== Proteins of dog cerebrospinal fluid across size-exclusion fractions and whole or depleted fluid ==

Cerebrospinal fluid was collected from dogs euthanised for unrelated reasons and pooled. It was concentrated on a 100 kDa ultrafiltration membrane and then separated by size-exclusion chromatography. Fraction 3 is the extracellular vesicle–enriched fraction, while later fractions carry smaller particles, lipoproteins and soluble proteins. For comparison, whole CSF was analysed as it was and after a kit that depletes the most abundant serum proteins.

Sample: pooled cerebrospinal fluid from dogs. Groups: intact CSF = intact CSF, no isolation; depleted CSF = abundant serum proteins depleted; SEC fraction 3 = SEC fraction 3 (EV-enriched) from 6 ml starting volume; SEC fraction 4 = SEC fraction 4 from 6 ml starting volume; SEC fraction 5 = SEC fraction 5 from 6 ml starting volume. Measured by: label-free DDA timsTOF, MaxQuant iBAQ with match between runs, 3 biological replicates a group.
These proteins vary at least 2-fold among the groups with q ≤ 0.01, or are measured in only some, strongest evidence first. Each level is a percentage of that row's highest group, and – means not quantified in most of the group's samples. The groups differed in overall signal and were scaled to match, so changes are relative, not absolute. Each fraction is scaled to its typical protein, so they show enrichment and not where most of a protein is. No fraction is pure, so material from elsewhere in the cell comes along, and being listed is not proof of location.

Gene name	Protein	intact CSF	depleted CSF	SEC fraction 3	SEC fraction 4	SEC fraction 5
ATP1A1	Sodium/potassium-transporting ATPase subunit alpha-1	<1	<1	100	8	1
ANXA2	Annexin A2	<1	<1	100	15	1
CHGB	Chromogranin B	100	66	5	1	2
TUBB4B	Tubulin beta chain	1	<1	100	17	4
TPI1	Triosephosphate isomerase	15	12	100	20	<1
ATP1B1	Sodium/potassium-transporting ATPase subunit beta	<1	1	100	15	<1
NPC2	NPC intracellular cholesterol transporter 2	53	100	4	2	<1
MFGE8	Milk fat globule EGF and factor V/VIII domain containing	2	1	67	100	23
GSTM3	Glutathione S-transferase	<1	<1	100	25	3
ANXA6	Annexin	<1	<1	100	22	<1
ANXA5	Annexin	3	<1	100	23	<1
SLC5A5	Solute carrier family 5 member 5	<1	2	100	20	5
SVEP1	Sushi, von Willebrand factor type A, EGF and pentraxin domain containing 1	2	<1	44	100	6
HSPA8	Heat shock protein family A (Hsp70) member 8	4	3	100	17	<1
PCSK1N	Proprotein convertase subtilisin/kexin type 1 inhibitor	100	71	36	14	<1
CCN3	Cellular communication network factor 3	100	89	11	<1	11
EZR	Ezrin	3	3	100	12	1
LAMB2	Laminin subunit beta 2	3	2	22	100	15
IGFBP2	Insulin-like growth factor-binding protein 2	100	94	9	1	8
AZGP1	Alpha-2-glycoprotein 1, zinc-binding	100	74	11	2	12
PEBP4	Phosphatidylethanolamine binding protein 4	65	100	6	1	4
LAMA4	Laminin subunit alpha 4	1	2	22	100	23
APOH	Beta-2-glycoprotein 1	59	100	13	2	9
ANXA11	Annexin	2	6	100	89	19
IGFALS	Insulin like growth factor binding protein acid labile subunit	79	100	8	2	61
UBA52	Ubiquitin-ribosomal protein eL40 fusion protein	71	10	100	68	1
LRG1	Leucine rich alpha-2-glycoprotein 1	100	85	14	1	18
SEMA7A	Semaphorin 7A	100	70	12	1	30
COL4A1	Collagen type IV alpha 1 chain	2	2	100	61	10
SPP1	Secreted phosphoprotein 1	44	100	5	3	13
EEF2	Eukaryotic translation elongation factor 2	1	<1	100	25	11
LAMC1	Laminin subunit gamma 1	3	3	24	100	27
TUBA1B	Tubulin alpha chain	2	<1	100	21	12
LAMA2	Laminin subunit alpha 2	3	3	15	100	22
TIMP1	Metalloproteinase inhibitor 1	71	100	17	4	2
COL4A2	Collagen type IV alpha 2 chain	3	13	100	90	23
LAMB1	Laminin subunit beta 1	4	3	14	100	25
THY1	Thy-1 antigen	21	16	100	24	2
VWF	von Willebrand factor	6	3	100	88	13
CKB	Creatine kinase B-type	4	3	100	7	2
VTN	Vitronectin	22	4	41	100	24
MGAM	Maltase-glucoamylase	32	<1	8	13	100
HSP90AA1	Heat shock protein 90 alpha family class A member 1	1	2	100	21	4
LY6H	Lymphocyte antigen 6 family member H	47	100	98	7	2
COL3A1	Collagen type III alpha 1 chain	4	3	100	86	9
COL1A2	Collagen alpha-2(I) chain	4	3	88	100	10
SCG2	Manserin	79	100	17	5	<1
GC	Gc-globulin	90	100	13	4	24
FGA	Fibrinogen alpha chain	18	4	100	49	13
VCAN	Versican	5	3	100	97	11
APOM	Apolipoprotein M	2	6	8	51	100
Q9MZD3	Peptidyl-prolyl cis-trans isomerase	52	33	100	100	<1
COL6A3	Collagen type VI alpha 3 chain	5	5	100	81	15
IGSF8	Immunoglobulin superfamily member 8	87	100	21	5	3
FABP5	Uncharacterized protein	16	4	100	27	<1
HMCN1	Hemicentin 1	5	2	26	100	18
COL12A1	Collagen type XII alpha 1 chain	13	2	19	100	54
RAB1A	Ras-related protein Rab-1A	<1	<1	100	17	<1
FBLN2	Fibulin 2	6	7	81	100	44
RGMA	Repulsive guidance molecule BMP co-receptor a	29	100	18	3	8
ARHGAP45	Adipsin	100	33	13	5	5
ENPP2	Ectonucleotide pyrophosphatase/phosphodiesterase 2	71	100	9	5	35
PARK7	Maillard deglycase	18	8	100	14	<1
HRG	Histidine rich glycoprotein	66	100	8	5	12
CFP	Complement factor properdin	3	7	100	30	7
RARRES1	Retinoic acid receptor responder 1	7	1	17	100	23
COL1A1	Collagen alpha-1(I) chain	10	4	100	91	10
APOB	Apolipoprotein B	4	5	43	100	53
YWHAQ	14-3-3 protein theta	11	10	100	26	4
TNC	Tenascin C	10	3	27	100	29
KLK6	Kallikrein-related peptidase 6	82	100	9	3	7
SERPINF1	Serpin family F member 1	100	81	10	6	10
ALDOC	Fructose-bisphosphate aldolase	100	55	47	2	59
FSTL1	Follistatin like 1	40	100	5	8	18
PRG4	Proteoglycan 4	11	4	39	100	77
VGF	VGF nerve growth factor inducible	100	74	15	4	3
AGRN	Agrin	11	5	39	100	30
FAT2	FAT atypical cadherin 2	10	4	10	100	55
LDHB	L-lactate dehydrogenase	14	4	100	7	4
H1-2	Histone H2B	24	24	67	100	4
TF	Beta-1 metal-binding globulin	100	65	23	7	17
CADM3	Cell adhesion molecule 3	64	100	8	4	6
FGB	Fibrinogen beta chain	15	7	100	69	13
C4BPA	Complement component 4 binding protein alpha	4	9	18	100	28
NOTCH1	Neurogenic locus notch homolog protein 1	30	32	2	100	52
TNR	Tenascin R	5	4	16	100	31
TNN	Tenascin N	3	3	42	100	32
MATN4	Matrilin 4	5	3	22	100	33
PEBP1	Phosphatidylethanolamine-binding protein 1	100	59	53	8	2
MGP	Matrix Gla protein	96	100	36	39	2
TINAGL1	Tubulointerstitial nephritis antigen like 1	3	11	66	100	32
SSPO	SCO-spondin	3	2	100	25	3
NCAN	Neurocan	6	3	13	100	37
LSAMP	Limbic system associated membrane protein	49	100	18	6	14
APBB1	Amyloid beta precursor protein binding family B member 1	100	45	16	5	15
TIMP2	Metalloproteinase inhibitor 2	62	100	19	5	24
CADM1	Cell adhesion molecule 1	100	26	2	7	21
APOC1	Apolipoprotein C-I	5	13	28	100	69
IGFBP7	Insulin like growth factor binding protein 7	63	100	6	2	8
ECM2	Extracellular matrix protein 2	14	6	33	100	75
MATN2	Matrilin 2	4	2	43	100	54
SCRG1	Stimulator of chondrogenesis 1	20	100	3	5	2
A0A5F4C1S5	Ig-like domain-containing protein	100	34	14	33	3
MAMDC2	MAM domain containing 2	8	2	56	100	7
BCAN	Brevican	12	6	66	100	29
CNTN6	Contactin 6	13	16	3	21	100
FOLR1	Folate_rec domain-containing protein	44	100	80	31	5
CLEC3B	C-type lectin domain family 3 member B	100	77	14	7	50
ACE	Angiotensin-converting enzyme	2	4	100	6	16
IGFBP4	Insulin-like growth factor-binding protein 4	66	100	6	4	2
SPARCL1	SPARC-like protein 1	15	31	6	26	100
E2RCC8	Uncharacterized protein	71	100	10	12	36
PTPRZ1	Protein-tyrosine-phosphatase	8	11	6	100	60
CTSC	Dipeptidyl peptidase 1	85	100	13	8	37
CSPG4	Chondroitin sulfate proteoglycan 4	4	11	8	54	100
GOT1	Aspartate aminotransferase	100	91	39	6	18
HABP2	Hyaluronan binding protein 2	60	100	12	6	41
PRRT3	Proline rich transmembrane protein 3	100	71	5	9	46
CCL23	SCY domain-containing protein	100	60	23	21	4
GDI1	Rab GDP dissociation inhibitor alpha	24	25	100	9	4
PTGDS	Prostaglandin-H2 D-isomerase	100	53	17	5	12
CANT1	Galectin-3-binding protein	8	8	30	100	31
NID1	Nidogen 1	11	5	31	100	28
IGFBP6	Insulin like growth factor binding protein 6	100	14	7	6	20
NUCB1	Nucleobindin-1	100	90	19	7	55
SLC38A10	Solute carrier family 38 member 10	50	100	3	2	70
PEPD	Peptidase D	100	29	30	2	20
SOD1	Superoxide dismutase [Cu-Zn]	100	6	36	4	14
COL6A1	Collagen type VI alpha 1 chain	7	8	100	66	37
A0A5F4CA42	Ig-like domain-containing protein	14	100	13	13	4
B2M	Beta-2-microglobulin	100	70	16	15	3
J9NWJ5	Thioredoxin	24	37	100	28	5
SEZ6	Seizure related 6 homolog	16	34	4	16	100
LOC480601	SCY domain-containing protein	100	70	20	6	5
CFB	C3/C5 convertase	64	100	16	10	19
FGL2	Fibrinogen like 2	61	100	29	8	39
APP	Amyloid-beta A4 protein	73	61	8	28	100
COL15A1	Collagen type XV alpha 1 chain	6	9	58	100	15
ITIH1	Inter-alpha-trypsin inhibitor heavy chain 1	9	10	100	80	22
SPARC	Osteonectin	20	100	7	6	25
WFIKKN2	Uncharacterized protein	100	39	21	7	12
A1BG	Alpha-1-B glycoprotein	100	40	19	10	18
FAM3C	Protein FAM3C	100	100	12	14	16
MMP-2	72 kDa gelatinase	47	100	11	8	16
SMCHD1	Structural maintenance of chromosomes flexible hinge domain containing 1	5	5	100	80	10
F13B	Coagulation factor XIII B chain	62	100	5	2	58
ITGB2	Integrin beta	5	13	100	25	15
BTD	Biotinidase	100	66	11	12	58
Q7M321	Plasmin	80	100	22	4	20
CDH13	Cadherin-13	77	100	60	25	6
PLG	Plasminogen	68	100	19	13	18
PLAUR	Plasminogen activator, urokinase receptor	19	100	25	2	20
SRPX	Uncharacterized protein	15	5	52	100	71
NOTCH3	Notch receptor 3	12	8	15	100	86
ENPP6	Choline-specific glycerophosphodiester phosphodiesterase	7	21	100	7	9
MAN1A1	alpha-1,2-Mannosidase	62	100	12	4	37
CALY	Calcyon neuron specific vesicular protein	100	49	11	7	17
AFP	Alpha fetoprotein	100	73	21	4	39
MDH1	Malate dehydrogenase	19	26	100	12	8
LOC475497	Uncharacterized protein	8	3	44	100	8
LRP1	LDL receptor related protein 1	9	10	11	100	46
F10	Coagulation factor X	79	100	21	8	10
NTM	Neurotrimin	99	100	38	10	26
ITM2B	Integral membrane protein 2	62	100	5	8	46
LOC611458	Uncharacterized protein	23	21	10	100	93
BGN	Biglycan	6	8	62	100	59
CSF1	Colony stimulating factor 1	23	34	6	31	100
DPYSL2	Dihydropyrimidinase-related protein 2	3	3	100	9	10
TGOLN2	Uncharacterized protein	100	45	8	7	72
FBN1	Fibrillin 1	11	9	23	100	75
ST14	ST14 transmembrane serine protease matriptase	53	100	24	6	22
CTSF	Cathepsin F	100	8	20	17	63
MAN2B1	Alpha-mannosidase	66	41	9	18	100
VNN1	Pantetheinase	12	5	100	23	17
SSC5D	Scavenger receptor cysteine rich family member with 5 domains	3	3	47	100	46
CTSL	Procathepsin L	63	100	9	21	4
A0A5F4DC46	Endostatin domain-containing protein	100	31	25	32	8
Dkk-3	Dickkopf 3 homolog	47	100	14	14	56
CLIC1	Chloride intracellular channel protein	17	24	100	7	13
CCL14	C-C motif chemokine	18	8	11	100	24
ECM1	Uncharacterized protein	100	32	13	10	29
J9P9J6	Uncharacterized protein	15	27	6	100	49
PRDX6	Peroxiredoxin-6	40	14	100	42	6
ADAMTS1	ADAM metallopeptidase with thrombospondin type 1 motif 1	100	20	25	24	3
ALB	Albumin	100	50	24	11	24
MRC2	Mannose receptor C type 2	30	34	6	16	100
AHSG	Alpha-2-HS-glycoprotein	100	63	19	19	10
IL6ST	Interleukin 6 signal transducer	22	100	8	16	81
HP	Haptoglobin	100	31	16	10	44
SERPINC1	Antithrombin-III	79	100	18	16	40
TFRC	Transferrin receptor protein 1	18	14	4	10	100
CD163	Scavenger receptor cysteine-rich type 1 protein M130	70	45	9	17	100
TNXB	Tenascin XB	8	16	9	55	100
SOD3	Superoxide dismutase	14	9	26	96	100
CDH5	Cadherin-5	74	100	5	33	69
RBP4	Plasma retinol-binding protein	86	100	13	11	15
CHL1	Cell adhesion molecule L1 like	26	21	10	30	100
ADIM	Adiponectin M	8	7	11	13	100
ACHE	Carboxylic ester hydrolase	72	79	3	48	100
APOC3	Apolipoprotein C-III	10	18	21	90	100
EXTL2	Exostosin like glycosyltransferase 2	36	38	10	47	100
IGHM	Immunoglobulin heavy constant mu	12	13	38	100	45
LMAN2	Vesicular integral-membrane protein VIP36	100	92	21	5	27
ITIH5	Inter-alpha-trypsin inhibitor heavy chain 5	16	11	33	82	100
EPHA4	Receptor protein-tyrosine kinase	61	100	27	10	14
APLP2	Amyloid beta precursor like protein 2	70	73	12	47	100
LDHA	L-lactate dehydrogenase	7	7	100	15	25
A0A5F4DJ18	Ig-like domain-containing protein	100	44	11	59	6
BCHE	Carboxylic ester hydrolase	16	38	6	19	100
P01785	Ig heavy chain V region MOO	56	100	7	17	72
CFI	Complement factor I	71	100	18	14	35
SEZ6L	Seizure related 6 homolog like	65	41	11	100	50
GM2A	GM2 ganglioside activator	43	21	36	100	8
GOLM1	Golgi membrane protein 1	44	32	11	86	100
RARRES2	Chemerin	100	49	14	18	8
C5NM83	Chromogranin A	100	71	45	12	20
C1R	Complement subcomponent C1r	25	35	15	100	85
ALCAM	CD166 antigen	83	100	24	12	87
TMSB4X	Thymosin beta	90	7	100	33	7
MASP1	Mannan binding lectin serine peptidase 1	9	18	9	54	100
SERPINA1	Serpin family A member 1	100	30	29	13	18
MELTF	Melanotransferrin	6	8	100	22	9
PCOLCE	Procollagen C-endopeptidase enhancer	28	20	76	100	27
ANGPTL1	Angiopoietin like 1	7	15	49	100	44
AGT	Angiotensin 1-10	100	35	43	51	15
ANGPTL2	Angiopoietin like 2	9	10	57	100	32
NEGR1	Neuronal growth regulator 1	56	30	100	3	4
LDLR	Low density lipoprotein receptor	8	5	15	100	80
HSPG2	Heparan sulfate proteoglycan 2	24	13	75	100	43
PARP6	Pyruvate kinase	29	13	100	20	27
ANGPT4	Angiopoietin 4	100	5	99	47	99
ACTB	Actin, cytoplasmic 1	11	11	100	42	14
NRCAM	Neuronal cell adhesion molecule	61	100	13	28	83
LOC100685620	Alpha-1-acid glycoprotein	100	47	11	3	36
A0A5F4DJC7	Ig-like domain-containing protein	44	100	6	9	53
FN1	Fibronectin	33	18	72	100	55
PTPRK	Protein-tyrosine-phosphatase	26	100	13	3	37
CD86	CD86 molecule	70	100	10	5	33
F11	Prekallikrein	47	100	13	9	15
LTBP4	Latent transforming growth factor beta binding protein 4	61	9	18	24	100
GSTP1	GST class-pi	72	96	100	50	14
DCN	Decorin	8	10	43	100	62
JCHAIN	Joining chain of multimeric IgA and IgM	20	32	8	100	43
MRC1	Mannose receptor C-type 1	26	46	10	49	100
SEMA3G	Semaphorin 3G	100	79	10	10	28
LRRN1	Leucine rich repeat neuronal 1	100	96	41	8	62
F1PHL7	IGv domain-containing protein	100	19	11	6	11
C1QB	Adiponectin A	15	11	13	100	26
C1S	Complement C1s	35	45	14	100	65
CST6	Cystatin E/M	47	100	32	33	6
L7N0F2	Ig-like domain-containing protein	66	89	14	23	100
MXRA8	Matrix remodeling-associated protein 8	100	34	9	7	25
OPCML	Opioid binding protein/cell adhesion molecule like	100	99	73	16	21
TKT	Transketolase	34	100	59	5	24
GAA	Glucosidase alpha, acid	10	5	46	100	10
KNG1	Kininogen 1	80	100	29	22	35
CFL1	Cofilin, non-muscle isoform	22	15	100	15	4
IGKC	Immunoglobulin kappa constant	77	61	9	57	100
YWHAZ	14_3_3 domain-containing protein	29	22	100	10	12
LOC609365	Uncharacterized protein	27	46	100	15	5
NPTX1	Neuronal pentraxin 1	79	100	16	61	100
RELN	Reelin	20	13	59	100	49
LPL	Lipoprotein lipase	41	10	22	83	100
A0A5F4DCY9	Ig-like domain-containing protein	78	100	13	25	13
LOC607874	Cystatin domain-containing protein	78	100	17	21	30
B4GAT1	Beta-1,4-glucuronyltransferase 1	100	93	15	23	22
NID2	Nidogen 2	15	19	59	100	29
APOD	Apolipoprotein D	35	53	19	100	77
SPON1	F-spondin	67	100	27	20	15
PTPRS	Protein-tyrosine-phosphatase	100	64	21	9	30
SERPINA11	Serpin family A member 11	100	33	29	14	11
J9NZT2	Ig-like domain-containing protein	100	97	13	9	8
AEBP1	AE binding protein 1	27	11	47	100	34
ENO2	2-phospho-D-glycerate hydro-lyase	32	51	100	16	22
NEO1	Neogenin 1	31	68	11	15	100
GPLD1	Glycosyl-phosphatidylinositol-specific phospholipase D	31	15	17	92	100
PTPRD	Protein-tyrosine-phosphatase	100	82	30	12	57
IGF2	Insulin-like growth factor II	100	45	19	21	13
GANAB	Glucosidase II alpha subunit	29	11	32	100	98
APM1	Adiponectin	29	39	4	97	100
ARHGDIA	Rho GDP dissociation inhibitor alpha	25	15	100	31	18
ITIH2	Inter-alpha-trypsin inhibitor heavy chain 2	17	15	100	57	32
IDUA	Alpha-L-iduronidase	5	17	10	9	100
LOC102155886	Serum amyloid A protein	12	10	5	14	100
FGG	Fibrinogen gamma chain	16	11	100	48	18
CNTN1	Contactin 1	68	88	21	38	100
VSIG4	V-set and immunoglobulin domain containing 4	66	76	16	10	100
ADGRB2	Adhesion G protein-coupled receptor B2	72	100	37	38	8
PRNP	Major prion protein	64	100	92	19	15
CHRDL1	Chordin like 1	46	100	11	21	57
SLC3A2	Solute carrier family 3 member 2	15	12	100	26	11
LBP	Lipopolysaccharide-binding protein	13	11	62	100	57
PLTP	Phospholipid transfer protein	28	22	69	100	75
SMPDL3A	Acid sphingomyelinase-like phosphodiesterase	100	69	24	8	34
C8B	Complement component 8 subunit beta	17	25	45	100	61
DLA88	DLA class I alpha chain	26	25	100	27	8
APLP1	Amyloid beta precursor like protein 1	100	20	29	14	39
CPB2	Carboxypeptidase B2	37	62	11	100	96
VCAM1	Vascular cell adhesion protein 1	38	44	17	71	100
NCAM2	Neural cell adhesion molecule 2	67	89	22	34	100
OGN	Mimecan	100	78	58	85	23
F5	Coagulation factor V	18	19	31	100	68
PLA2G7	Platelet-activating factor acetylhydrolase	16	25	25	66	100
ITIH3	Uncharacterized protein	13	18	100	40	10
COMP	Cartilage oligomeric matrix protein	16	27	10	34	100
CD5L	Apoptosis inhibitor of macrophage	16	19	27	100	30
PI16	Peptidase inhibitor 16	56	93	22	39	100
NRXN2	Neurexin 2	67	13	71	100	46
A0A5F4CWK7	Ig-like domain-containing protein	94	100	24	39	29
CNDP1	Carnosine dipeptidase 1	100	69	13	26	85
MMRN2	Multimerin 2	57	100	11	47	38
THBS2	Thrombospondin 2	51	62	16	100	91
PI4K2A	Phosphoglycerate mutase	52	24	100	23	17
MAN2A1	Alpha-mannosidase	82	100	13	10	58
CACNA2D1	Calcium voltage-gated channel auxiliary subunit alpha2delta 1	27	62	56	20	100
LOC489647	Uncharacterized protein	55	60	14	26	100
H9GWR8	Uncharacterized protein	100	47	17	29	24
GAPDH	Glyceraldehyde-3-phosphate dehydrogenase	35	26	100	44	16
SEZ6L2	Seizure related 6 homolog like 2	44	100	16	43	93
NFASC	Neurofascin	71	81	13	47	100
H1-0	H1.0 linker histone	53	35	100	82	9
CD59	MAC-inhibitory protein	64	100	91	55	18
C1QC	Complement C1q C chain	45	34	20	100	55
HEXB	Beta-N-acetylhexosaminidase	82	65	12	34	100
RECK	Reversion inducing cysteine rich protein with kazal motifs	25	100	80	15	95
MGAT5	Alpha-1,6-mannosyl-glycoprotein 6-beta-N-acetylglucosaminyltransferase	30	26	13	36	100
NPTX2	Neuronal pentraxin 2	54	100	10	14	42
A0A5F4D5I3	Ig-like domain-containing protein	100	99	12	21	63
PLOD3	Procollagen-lysine 5-dioxygenase	23	52	22	33	100
SNED1	Sushi, nidogen and EGF like domains 1	34	14	86	91	100
PLXDC1	Plexin domain containing 1	65	99	18	58	100
SPP2	Secreted phosphoprotein 2	28	20	71	100	25
LGALS1	Galectin	37	100	78	21	25
HSPA5	78 kDa glucose-regulated protein	78	100	29	19	43
LTBP1	Latent transforming growth factor beta binding protein 1	18	33	50	100	81
SERPINA5	SERPIN domain-containing protein	100	96	52	39	24
C8G	Complement C8 gamma chain	30	16	58	100	30
MPZL1	Myelin protein zero like 1	100	72	20	17	22
THBS4	Thrombospondin 4	40	39	27	100	79
F12	Uncharacterized protein	74	100	27	23	58
ISLR	Immunoglobulin superfamily containing leucine rich repeat	48	18	100	64	31
OLFML3	Olfactomedin like 3	36	26	65	100	77
ADPGK	ADP dependent glucokinase	19	35	85	97	100
BCAM	Basal cell adhesion molecule	78	73	100	18	60
SCG3	Secretogranin III	100	82	79	22	16
AMBP	Alpha-1-microglobulin	83	100	26	35	56
CLSTN1	Uncharacterized protein	83	100	30	30	88
A0A5F4CSF0	Ig-like domain-containing protein	100	70	33	37	28
HSP90B1	Endoplasmin	29	21	59	100	65
CNTN2	Contactin 2	85	94	24	42	100
ALDOA	Fructose-bisphosphate aldolase	35	23	67	24	100
ITIH4	Inter-alpha-trypsin inhibitor heavy chain 4	100	59	37	25	90
SERPIND1	Serpin family D member 1	40	32	60	100	29
SERPINA3	SERPIN domain-containing protein	83	100	51	45	33
PROC	Vitamin K-dependent protein C	100	92	51	20	55
EFEMP2	EGF containing fibulin extracellular matrix protein 2	31	50	56	100	65
PSAP	Prosaposin	42	59	29	80	100
B3GAT3	Galactosylgalactosylxylosylprotein 3-beta-glucuronosyltransferase	28	16	63	100	50
VIM	Vimentin	100	45	86	26	28
MFAP5	Microfibril associated protein 5	71	100	24	44	60
ACTN4	Actinin alpha 4	19	21	85	46	100
LOC484960	Anaphylatoxin-like domain-containing protein	19	25	37	83	100
ABHD14B	Abhydrolase domain containing 14B	65	23	100	64	24
POMGNT1	Protein O-linked-mannose beta-1,2-N-acetylglucosaminyltransferase 1	47	28	65	100	79
COL5A2	Collagen type V alpha 2 chain	25	23	100	66	64
PLOD1	Procollagen-lysine 5-dioxygenase	40	23	32	44	100
C8A	Complement C8 alpha chain	31	30	57	84	100
FETUB	Fetuin B	100	80	43	34	33
F9	Coagulation factor IX	49	100	59	24	20
TCN2	Transcobalamin 2	22	31	36	55	100
THBS1	Thrombospondin 1	99	29	71	100	62
PAM	Peptidylglycine alpha-amidating monooxygenase	63	100	31	55	43
APOE	Apolipoprotein E	40	23	36	100	47
MAN1C1	alpha-1,2-Mannosidase	45	28	34	100	55
CPE	Carboxypeptidase E	29	52	51	100	41
A0A5F4CPZ6	Ig-like domain-containing protein	100	75	31	66	47
PLXNB2	Plexin B2	41	41	29	56	100
SLC12A4	Solute carrier family 12 member 4	51	42	31	100	73
CTSD	Cathepsin D	100	98	60	35	73
PON3	Paraoxonase	42	39	38	100	65
PLXDC2	Plexin domain containing 2	51	64	38	53	100
SERPING1	Serpin family G member 1	100	63	29	34	56
CPQ	Carboxypeptidase Q	32	79	38	64	100
LUM	Lumican	91	100	45	67	48
PROS1	Vitamin K-dependent protein S	43	60	91	100	66
GSN	Actin-depolymerizing factor	100	75	64	73	40
LOC481722	C4a anaphylatoxin	58	40	63	100	77
QSOX1	Sulfhydryl oxidase	57	49	38	79	100
C3	C3-beta-c	63	47	73	100	63
ATP6AP2	ATPase H(+)-transporting lysosomal accessory protein 2	46	42	76	100	73
CDH2	Cadherin-2	85	100	39	69	46
TMEM132A	Transmembrane protein 132A	41	47	70	48	100
APOA1	Apolipoprotein A-I	77	44	49	100	44
F2	Prothrombin	100	49	88	77	54

Sodium/potassium-ATPase subunits, annexins A2, A5 and A6, HSPA8, ezrin and tubulin peak in fraction 3, a typical set of vesicle membrane and cytoplasmic cargo proteins. Soluble secreted proteins such as chromogranin B, PCSK1N and IGFBP2 peak instead in whole CSF, and basement-membrane proteins such as laminins and SVEP1 peak in fraction 4.